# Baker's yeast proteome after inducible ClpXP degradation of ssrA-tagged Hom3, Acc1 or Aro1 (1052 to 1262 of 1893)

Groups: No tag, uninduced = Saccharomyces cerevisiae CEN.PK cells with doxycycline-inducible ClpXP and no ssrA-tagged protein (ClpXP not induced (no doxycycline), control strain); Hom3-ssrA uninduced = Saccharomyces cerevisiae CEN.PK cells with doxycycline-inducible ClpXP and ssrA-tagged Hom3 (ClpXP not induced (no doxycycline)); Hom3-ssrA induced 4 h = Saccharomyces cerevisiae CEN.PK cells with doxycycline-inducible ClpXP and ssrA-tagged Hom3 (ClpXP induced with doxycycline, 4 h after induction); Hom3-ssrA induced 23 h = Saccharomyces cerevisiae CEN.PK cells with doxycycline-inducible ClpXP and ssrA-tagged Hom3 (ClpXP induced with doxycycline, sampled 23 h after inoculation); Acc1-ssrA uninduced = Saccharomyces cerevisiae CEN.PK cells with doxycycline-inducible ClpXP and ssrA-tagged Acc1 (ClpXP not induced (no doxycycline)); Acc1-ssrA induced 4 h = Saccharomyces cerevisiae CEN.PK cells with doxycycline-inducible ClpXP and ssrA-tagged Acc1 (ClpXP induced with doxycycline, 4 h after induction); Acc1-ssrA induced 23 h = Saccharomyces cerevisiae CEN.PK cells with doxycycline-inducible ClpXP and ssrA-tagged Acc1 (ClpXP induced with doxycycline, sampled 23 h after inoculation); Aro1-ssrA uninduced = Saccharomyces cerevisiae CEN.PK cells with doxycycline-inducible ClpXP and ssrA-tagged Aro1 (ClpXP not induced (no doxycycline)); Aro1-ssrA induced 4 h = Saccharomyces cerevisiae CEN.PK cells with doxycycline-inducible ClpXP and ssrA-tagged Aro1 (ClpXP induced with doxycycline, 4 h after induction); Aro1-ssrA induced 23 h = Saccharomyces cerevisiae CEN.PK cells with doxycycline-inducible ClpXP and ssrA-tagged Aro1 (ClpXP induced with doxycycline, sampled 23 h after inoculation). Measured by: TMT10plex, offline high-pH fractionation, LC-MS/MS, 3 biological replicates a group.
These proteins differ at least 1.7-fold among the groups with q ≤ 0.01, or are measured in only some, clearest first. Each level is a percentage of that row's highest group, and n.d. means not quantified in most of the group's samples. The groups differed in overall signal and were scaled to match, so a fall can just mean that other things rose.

gene_name	accession	protein	No tag, uninduced	Hom3-ssrA uninduced	Hom3-ssrA induced 4 h	Hom3-ssrA induced 23 h	Acc1-ssrA uninduced	Acc1-ssrA induced 4 h	Acc1-ssrA induced 23 h	Aro1-ssrA uninduced	Aro1-ssrA induced 4 h	Aro1-ssrA induced 23 h
EFT1	P32324	Elongation factor 2	95	96	72	36	100	73	68	96	71	46
TOH1	P46992	Probable circularly permuted 1,3-beta-glucanase YJL171C	44	51	38	72	42	22	71	50	20	100
CDC25	P04821	Cell division control protein 25	49	54	79	100	43	68	76	43	70	84
CIR1	P42940	Probable electron transfer flavoprotein subunit beta	94	45	35	38	100	25	46	97	30	36
GUK1	P15454	Guanylate kinase	69	74	32	39	100	22	64	98	19	34
YGL039W	P53183	Putative uncharacterized oxidoreductase YGL039W	19	19	14	22	18	45	100	14	14	18
TUP1	P16649	General transcriptional corepressor TUP1	43	46	100	70	39	71	37	43	91	92
MDH1	P17505	Malate dehydrogenase, mitochondrial	100	50	37	56	81	32	46	94	32	67
FYV7	Q12247	rRNA-processing protein FYV7	46	52	88	62	45	100	54	38	100	49
ERG28	P40030	Ergosterol biosynthetic protein 28	86	83	38	35	96	48	40	100	41	41
RBG1	P39729	Ribosome-interacting GTPase 1	91	91	51	40	94	58	34	100	55	41
HMG1	P12683	3-hydroxy-3-methylglutaryl-coenzyme A reductase 1	40	43	46	43	39	44	37	35	100	48
MUB1	Q03162	MYND-type zinc finger protein MUB1	43	47	54	100	43	91	90	43	84	83
ADA2	Q02336	SAGA complex subunit ADA2	39	41	80	99	36	75	87	38	78	100
TPI1	P00942	Triosephosphate isomerase	32	37	76	48	31	66	32	32	89	100
ISD11	Q6Q560	Protein ISD11	29	30	51	100	24	43	61	28	46	65
CHS2	P14180	Chitin synthase 2	47	44	44	56	45	86	97	40	100	48
DED1	P06634	ATP-dependent RNA helicase DED1	100	82	68	39	85	79	49	88	75	41
LIP5	P32875	Lipoyl synthase, mitochondrial	96	96	100	85	89	78	43	98	83	58
PRE9	P23638	Proteasome subunit alpha type-3	33	31	59	65	30	51	36	31	50	100
PET123	P17558	Small ribosomal subunit protein mS26	89	94	64	40	100	61	42	98	61	49
ARP2	P32381	Actin-related protein 2	46	47	63	92	38	78	98	38	69	100
ISN1	Q99312	IMP-specific 5'-nucleotidase 1	48	46	100	91	40	95	96	34	99	72
MID2	P36027	Cell wall integrity sensor MID2	21	24	46	66	19	41	100	19	42	70
YPL245W	Q12179	Uncharacterized protein YPL245W	100	95	45	21	87	49	33	88	37	22
RPL35A	P0CX84	Large ribosomal subunit protein uL29A	91	96	68	35	100	62	43	94	63	48
MRP10	O75012	Small ribosomal subunit protein mS37	39	35	62	80	35	66	34	32	86	100
DFR1	P07807	Dihydrofolate reductase	81	100	83	41	100	60	37	89	51	47
PYC1	P11154	Pyruvate carboxylase 1	91	67	32	39	100	28	48	93	31	32
GRH1	Q04410	GRASP65 homolog protein 1	87	100	53	24	99	60	44	90	47	29
NOP12	Q08208	Nucleolar protein 12	100	97	54	40	92	67	47	85	68	49
ECM14	P38836	Inactive metallocarboxypeptidase ECM14	91	91	74	63	86	69	42	100	74	90
DAP2	P18962	Dipeptidyl aminopeptidase B	90	98	75	47	96	73	34	100	71	48
CUE5	Q08412	Ubiquitin-binding protein CUE5	90	96	36	52	100	38	69	97	32	43
MET7	Q08645	Folylpolyglutamate synthase	67	60	25	28	100	31	52	86	22	38
MRP8	P35719	Uncharacterized protein MRP8	91	64	45	17	100	48	49	89	28	30
SDS3	P40505	Transcriptional regulatory protein SDS3	38	34	55	100	34	54	87	32	66	97
YOL098C	Q12496	Uncharacterized protein YOL098C	93	100	72	42	92	75	59	92	63	57
VAM7	P32912	Vacuolar morphogenesis protein 7	48	48	93	93	40	84	90	39	81	100
AIM6	Q07716	Altered inheritance of mitochondria protein 6	51	53	67	48	48	86	38	49	100	51
FAA1	P30624	Long-chain-fatty-acid--CoA ligase 1	58	67	52	96	76	36	61	79	45	100
VMA5	P31412	V-type proton ATPase subunit C	95	99	60	51	96	57	53	100	51	52
CSF1	Q12150	Protein CSF1	49	56	81	92	55	87	87	50	98	100
GCD7	P32502	Translation initiation factor eIF2B subunit beta	56	58	77	58	44	91	100	42	79	65
HNT1	Q04344	Adenosine 5'-monophosphoramidase HNT1	82	100	51	23	72	35	45	85	40	38
UTP8	P53276	U3 small nucleolar RNA-associated protein 8	90	100	68	39	87	70	68	99	65	50
YIL067C	P40514	Uncharacterized protein YIL067C	48	42	68	100	36	62	90	39	62	85
GCR1	P07261	Glycolytic genes transcriptional activator GCR1	40	44	77	100	34	68	86	34	76	93
YPR127W	Q06494	Putative pyridoxal reductase	81	67	49	41	67	45	100	97	45	41
RPS17A	P02407	Small ribosomal subunit protein eS17A	100	79	65	27	77	59	50	86	61	37
YDR239C	Q03780	Uncharacterized protein YDR239C	82	99	48	36	100	51	34	96	59	29
NAM7	P30771	ATP-dependent helicase NAM7	93	93	50	48	99	50	48	100	54	57
NHP6B	P11633	Non-histone chromosomal protein 6B	46	54	100	90	45	81	55	48	90	53
SDO1	Q07953	Ribosome maturation protein SDO1	43	43	63	100	39	61	82	38	65	86
SMY1	P32364	Kinesin-related protein SMY1	79	76	41	53	100	45	38	95	40	47
YLR345W	Q06137	Putative 6-phosphofructo-2-kinase/fructose-2,6-bisphosphatase YLR345W	25	22	39	79	19	37	100	31	38	43
SSC1	P0CS90	Import motor subunit, mitochondrial	100	81	43	33	100	51	45	99	43	40
PIL1	P53252	Sphingolipid long chain base-responsive protein PIL1	47	41	82	100	48	64	64	41	74	71
PUB1	P32588	Nuclear and cytoplasmic polyadenylated RNA-binding protein PUB1	43	37	58	75	49	64	100	44	57	60
CYT1	P07143	Cytochrome c1, heme protein, mitochondrial	80	86	37	49	93	40	39	100	33	39
SAY1	P53324	Steryl acetyl hydrolase 1	24	22	50	69	24	46	44	29	84	100
ADH5	P38113	Alcohol dehydrogenase 5	30	28	46	56	29	32	35	27	70	100
NVJ1	P38881	Nucleus-vacuole junction protein 1	71	62	31	19	81	33	25	100	29	35
SPT23	P35210	Protein SPT23	100	89	72	26	96	30	50	91	78	52
LCB1	P25045	Serine palmitoyltransferase 1	74	75	34	37	100	24	50	98	27	45
BUB2	P26448	Mitotic check point protein BUB2	78	76	44	49	100	64	36	89	73	36
TSR3	Q12094	18S rRNA aminocarboxypropyltransferase	96	93	52	40	91	55	39	100	78	67
MEC1	P38111	Serine/threonine-protein kinase MEC1	52	59	87	100	55	86	95	56	100	94
UFD4	P33202	Ubiquitin fusion degradation protein 4	89	90	40	32	98	42	61	100	34	41
YLR001C	Q07895	FAS1 domain-containing protein YLR001C	35	41	65	78	35	64	37	35	75	100
PFA5	Q03289	Palmitoyltransferase PFA5	39	39	81	93	39	79	100	40	93	82
VPS24	P36095	Vacuolar protein-sorting-associated protein 24	43	43	76	100	42	70	78	42	73	63
GLC7	P32598	Serine/threonine-protein phosphatase PP1-2	92	95	50	49	94	49	55	100	41	54
BFR2	Q06631	Protein BFR2	90	93	62	29	95	66	45	100	65	35
AEP2	P22136	ATPase expression protein 2, mitochondrial	52	55	81	91	48	77	87	47	83	100
HNM1	P19807	Choline transporter	51	56	69	68	54	97	77	61	100	33
REG1	Q00816	Resistance to glucose repression protein 1	87	84	99	86	93	74	78	100	81	41
PUS1	Q12211	tRNA pseudouridine synthase 1	38	43	53	100	44	39	49	43	41	66
YNL095C	P53932	Uncharacterized transporter YNL095C	39	41	65	100	36	76	77	32	63	68
ACO2	P39533	Homocitrate dehydratase, mitochondrial	100	62	56	42	99	58	43	89	59	36
PRC1	P00729	Carboxypeptidase Y	32	41	46	81	43	37	97	40	38	100
MMS2	P53152	Ubiquitin-conjugating enzyme variant MMS2	24	25	68	57	24	58	100	27	56	68
RPT6	Q01939	26S proteasome regulatory subunit 8 homolog	98	100	57	40	96	60	60	100	54	50
TIM13	P53299	Mitochondrial import inner membrane translocase subunit TIM13	63	49	79	59	43	100	76	39	86	61
RIX7	Q07844	Ribosome biogenesis ATPase RIX7	37	35	57	89	38	61	96	35	64	100
ADH6	Q04894	NADP-dependent alcohol dehydrogenase 6	87	78	66	46	100	67	41	80	70	48
DAL2	P25335	Allantoicase	100	89	57	42	93	57	37	84	65	48
YHL017W	P38745	Uncharacterized membrane protein YHL071W	43	49	79	81	47	81	100	42	90	67
CRP1	P38845	Cruciform DNA-recognizing protein 1	100	54	77	44	92	78	42	92	68	64
HSL7	P38274	Protein arginine N-methyltransferase HSL7	85	80	47	39	100	58	46	95	64	53
CTR9	P89105	RNA polymerase-associated protein CTR9	61	63	82	100	53	73	84	55	76	88
TAP42	Q04372	Type 2A phosphatase-associated protein 42	78	81	56	34	100	76	56	96	58	36
BRE1	Q07457	E3 ubiquitin-protein ligase BRE1	76	86	57	57	94	56	45	100	55	60
LYS9	P38999	Saccharopine dehydrogenase [NADP(+), L-glutamate-forming]	52	50	38	47	60	34	100	52	29	52
ERB1	Q04660	Ribosome biogenesis protein ERB1	83	81	49	44	100	51	51	93	44	49
DFM1	Q12743	DER1-like family member protein 1	44	40	68	80	33	69	81	37	76	100
MTM1	P53320	Mitochondrial carrier protein MTM1	36	41	66	82	31	58	64	40	73	100
MRPL25	P23369	Large ribosomal subunit protein mL59	44	48	71	100	46	68	80	44	73	87
TRM732	Q03496	tRNA (32-2'-O)-methyltransferase regulator TRM732	88	100	63	39	92	55	48	97	56	41
VTC4	P47075	Vacuolar transporter chaperone complex subunit 4	66	66	97	100	57	93	90	59	97	88
YHC1	Q05900	U1 small nuclear ribonucleoprotein C	93	93	37	32	90	45	56	100	36	36
TMA108	P40462	Protein TMA108	57	60	77	100	54	84	97	56	89	87
GLO2	Q05584	Hydroxyacylglutathione hydrolase, cytoplasmic isozyme	100	97	91	47	94	90	45	84	81	39
LTO1	P53846	Protein LTO1	100	98	58	53	100	67	50	99	68	39
NOP4	P37838	Nucleolar protein 4	100	99	87	67	92	94	72	94	91	50
ADI1	Q03677	Acireductone dioxygenase	76	100	51	34	72	47	31	76	49	35
RIX1	P38883	Pre-rRNA-processing protein RIX1	80	100	53	44	96	53	47	95	51	43
TIF11	P38912	Eukaryotic translation initiation factor 1A	85	100	25	20	72	25	18	71	24	25
MTW1	P39731	Kinetochore-associated protein MTW1	62	61	82	56	58	88	50	61	100	28
NAB3	P38996	Nuclear polyadenylated RNA-binding protein 3	34	36	68	79	25	55	100	32	54	65
BRR2	P32639	Pre-mRNA-splicing helicase BRR2	46	48	56	81	49	59	69	47	63	100
ATG20	Q07528	Autophagy-related protein 20	38	33	60	94	36	64	100	37	49	78
CDC55	Q00362	Protein phosphatase PP2A regulatory subunit B	100	94	54	26	85	59	32	94	54	31
CLP1	Q08685	mRNA cleavage and polyadenylation factor CLP1	29	29	30	72	31	41	66	29	39	100
RPT2	P40327	26S proteasome regulatory subunit 4 homolog	56	47	63	90	43	70	100	42	64	87
TPN1	P53099	Vitamin B6 transporter TPN1	64	58	38	100	67	94	34	76	64	55
MOT1	P32333	TATA-binding protein-associated factor MOT1	51	52	85	93	37	73	79	42	80	100
GTR1	Q00582	GTP-binding protein GTR1	46	56	88	100	52	85	69	52	96	89
PHO91	P27514	Low-affinity phosphate transporter PHO91	49	47	77	100	41	69	57	47	86	94
RPA49	Q01080	DNA-directed RNA polymerase I subunit RPA49	89	95	51	46	96	50	41	100	48	57
PDA1	P16387	Pyruvate dehydrogenase E1 component subunit alpha, mitochondrial	54	53	81	100	58	75	88	58	77	96
VIP1	Q06685	Inositol hexakisphosphate and diphosphoinositol-pentakisphosphate kinase	52	58	86	100	53	80	98	52	83	93
DBF20	P32328	Serine/threonine-protein kinase DBF20	87	100	75	71	91	79	62	95	74	38
PHO4	P07270	Phosphate system positive regulatory protein PHO4	86	82	58	52	100	66	41	96	76	40
URA1	P28272	Dihydroorotate dehydrogenase (fumarate)	100	85	83	50	64	94	38	60	80	48
ELO2	P25358	Fatty acid elongase 2	53	56	92	94	49	100	81	49	94	89
PYC2	P32327	Pyruvate carboxylase 2	84	89	35	49	100	32	32	93	31	51
RAD52	P06778	DNA repair and recombination protein RAD52	47	47	54	86	50	54	100	47	57	92
DPP1	Q05521	Diacylglycerol pyrophosphate phosphatase 1	47	44	77	62	50	60	37	39	100	90
TNA1	P53322	High-affinity nicotinic acid transporter	49	54	76	58	37	99	77	45	100	42
RPS29B	P41058	Small ribosomal subunit protein uS14B	93	100	85	37	83	88	43	81	88	62
TOA2	P32774	Transcription initiation factor IIA subunit 2	59	100	42	39	57	42	32	56	41	45
ERO1	Q03103	Endoplasmic oxidoreductin-1	55	61	46	91	64	78	100	66	54	92
SCH9	P11792	Serine/threonine-protein kinase SCH9	97	98	58	47	100	59	46	92	63	47
CCC2	P38995	Copper-transporting ATPase	45	69	50	43	34	100	71	33	98	48
PRP43	P53131	Pre-mRNA-splicing factor ATP-dependent RNA helicase PRP43	97	90	42	31	100	45	36	94	40	29
SOL4	P53315	6-phosphogluconolactonase 4	46	65	30	43	73	26	34	100	32	27
MCD4	P36051	GPI ethanolamine phosphate transferase 1	34	43	40	76	42	51	100	36	43	52
TSR1	Q07381	Ribosome biogenesis protein TSR1	57	63	98	100	52	89	91	51	84	81
PDX1	P16451	Pyruvate dehydrogenase complex protein X component, mitochondrial	39	22	26	87	37	28	39	36	26	100
PRE1	P22141	Proteasome subunit beta type-4	37	33	49	62	29	46	43	30	52	100
HIS5	P07172	Histidinol-phosphate aminotransferase	92	92	58	61	100	53	48	91	45	72
OPI1	P21957	Transcriptional repressor OPI1	38	38	49	100	41	50	58	42	95	72
CAM1	P29547	Elongation factor 1-gamma 1	43	48	59	100	38	57	79	42	59	94
HEM13	P11353	Oxygen-dependent coproporphyrinogen-III oxidase	72	62	100	55	56	97	35	53	92	92
PBR1	P53878	Uncharacterized oxidoreductase YNL181W	87	95	56	41	100	58	42	93	51	48
SEC12	P11655	Guanine nucleotide-exchange factor SEC12	48	46	54	74	46	53	75	47	58	100
ALG2	P43636	Alpha-1,3/1,6-mannosyltransferase ALG2	72	79	55	46	97	51	47	100	47	51
ARG4	P04076	Argininosuccinate lyase	71	62	56	80	100	34	56	81	39	76
RPN5	Q12250	26S proteasome regulatory subunit RPN5	48	54	74	81	50	70	100	52	71	83
YMR196W	Q04336	Uncharacterized protein YMR196W	50	48	38	83	78	36	80	100	44	71
AIM29	P36154	Altered inheritance rate of mitochondria protein 29	54	76	100	51	50	86	55	49	70	36
VPS3	P23643	Vacuolar protein sorting-associated protein 3	41	44	79	85	44	81	90	43	88	100
BUD7	Q08754	Bud site selection protein 7	40	42	54	91	40	61	93	45	66	100
MIC10	Q96VH5	MICOS complex subunit MIC10	98	100	53	49	93	46	39	100	55	90
KAR2	P16474	Endoplasmic reticulum chaperone BiP	58	52	44	54	59	62	100	62	43	57
GYP6	P32806	GTPase-activating protein GYP6	70	67	36	64	100	36	31	84	39	49
SHE10	P53075	Outer spore wall assembly protein SHE10	40	42	55	78	48	53	71	47	61	100
TIM54	P47045	Mitochondrial import inner membrane translocase subunit TIM54	89	91	65	32	100	78	43	82	77	38
DMA1	P38823	E3 ubiquitin-protein ligase DMA1	56	50	54	41	91	97	84	58	100	37
OSH7	P38755	Oxysterol-binding protein homolog 7	94	100	65	31	87	76	49	85	56	35
RGP1	P16664	Guanine nucleotide exchange factor subunit RGP1	75	87	56	30	100	69	73	77	59	51
BUD27	P43573	Bud site selection protein 27	43	45	71	100	41	75	92	38	75	71
CCZ1	P38273	Vacuolar fusion protein CCZ1	52	50	99	89	48	72	88	47	84	100
YBR096W	P38256	Probable thioesterase YBR096W	45	50	75	93	45	66	100	49	72	92
LCD1	Q04377	DNA damage checkpoint protein LCD1	51	56	74	82	45	86	86	47	100	78
SER1	P33330	Phosphoserine aminotransferase	66	42	100	58	39	98	58	41	76	54
STE24	P47154	CAAX prenyl protease 1	55	57	81	98	51	77	100	48	86	99
NUP82	P40368	Nucleoporin NUP82	33	41	65	100	35	61	92	32	69	82
SNF7	P39929	Vacuolar-sorting protein SNF7	40	34	45	74	38	38	66	42	41	100
INM1	P38710	Inositol monophosphatase 1	90	100	65	17	89	74	34	82	62	23
NOP1	P15646	rRNA 2'-O-methyltransferase fibrillarin	100	53	64	42	90	65	40	88	62	60
YKL069W	P36088	Free methionine-R-sulfoxide reductase	74	100	41	36	77	38	47	85	36	52
GYP5	Q12344	GTPase-activating protein GYP5	44	52	81	88	47	70	100	46	80	61
MRP17	P28778	Small ribosomal subunit protein bS6m	90	96	53	31	100	52	41	99	56	36
SCS3	P53012	Acyl-coenzyme A diphosphatase SCS3	34	33	55	65	35	56	100	32	54	76
LAA1	P39526	AP-1 accessory protein LAA1	42	49	64	73	44	67	100	45	67	77
HEM12	P32347	Uroporphyrinogen decarboxylase	41	41	38	60	42	33	63	41	33	100
SER3	P40054	D-3-phosphoglycerate dehydrogenase 1	56	60	20	43	61	19	80	50	15	100
TRP3	P00937	Multifunctional tryptophan biosynthesis protein	87	86	57	61	100	52	48	96	60	83
NOT3	P06102	General negative regulator of transcription subunit 3	42	43	75	100	41	63	74	42	61	69
RPS6A	P0CX37	Small ribosomal subunit protein eS6A	54	57	87	100	58	67	86	59	75	95
KRE6	P32486	Beta-glucan synthesis-associated protein KRE6	100	79	41	38	99	49	59	97	31	29
TPO5	P36029	Polyamine transporter TPO5	53	52	86	80	46	100	86	47	97	84
HSP82	P02829	ATP-dependent molecular chaperone HSP82	59	59	18	29	96	15	91	100	16	39
TAO3	P40468	Cell morphogenesis protein PAG1	49	59	100	86	50	93	60	49	95	53
COQ2	P32378	4-hydroxybenzoate polyprenyltransferase, mitochondrial	47	48	78	99	47	85	90	48	100	82
URA6	P15700	Uridylate kinase	72	100	94	41	71	78	59	73	70	47
TKL1	P23254	Transketolase 1	79	70	49	66	85	48	63	100	46	80
BSP1	Q06604	F-actin capping regulator BSP1	51	39	76	71	35	86	54	38	100	64
TRM1	P15565	tRNA (guanine(26)-N(2))-dimethyltransferase, mitochondrial	95	89	66	35	100	59	42	98	59	34
NVJ2	Q06833	Nucleus-vacuole junction protein 2	86	90	54	52	97	47	44	100	44	61
SSA4	P22202	Heat shock protein SSA4	55	52	33	47	65	26	80	100	29	34
PPX1	P38698	Polyphosphatase	85	100	70	26	94	54	46	89	42	44
ESL2	P36168	EST/SMG-like protein 2	36	42	70	100	34	69	89	37	84	92
CAF16	P43569	CCR4-associated factor 16	55	51	55	77	51	38	61	48	47	100
SCS22	Q6Q595	Vesicle-associated membrane protein-associated protein SCS22	63	85	43	30	100	48	25	90	40	30
STV1	P37296	V-type proton ATPase subunit a, Golgi isoform	36	34	42	100	33	50	74	34	56	81
AHA1	Q12449	Hsp90 co-chaperone AHA1	90	82	59	43	100	68	50	91	57	47
YML096W	Q04489	Asparagine synthetase domain-containing protein YML096W	86	89	47	57	100	51	58	100	48	58
ECM29	P38737	Proteasome component ECM29	52	58	62	85	53	70	100	51	66	96
TSA1	P34760	Peroxiredoxin TSA1	99	87	40	34	79	34	69	100	40	39
NUP57	P48837	Nucleoporin NUP57	100	82	72	55	96	84	48	90	69	50
CHD1	P32657	Chromo domain-containing protein 1	60	59	86	63	49	92	77	50	100	77
TDH2	P00358	Glyceraldehyde-3-phosphate dehydrogenase 2	57	55	26	46	100	24	56	79	33	54
TIF35	Q04067	Eukaryotic translation initiation factor 3 subunit G	100	100	68	29	82	64	61	87	58	36
PHO81	P17442	Phosphate system positive regulatory protein PHO81	43	51	63	100	41	57	96	45	55	64
LSM4	P40070	LSM complex subunit LSM4	89	96	89	41	90	100	52	86	85	38
SEC61	P32915	Protein transport protein SEC61	55	55	66	66	42	63	74	41	68	100
FMP30	Q02883	N-acyl-phosphatidylethanolamine-hydrolyzing phospholipase D, mitochondrial	78	100	46	24	90	48	27	94	44	36
RSM10	Q03201	Small ribosomal subunit protein uS10m	99	87	44	39	86	38	30	100	48	34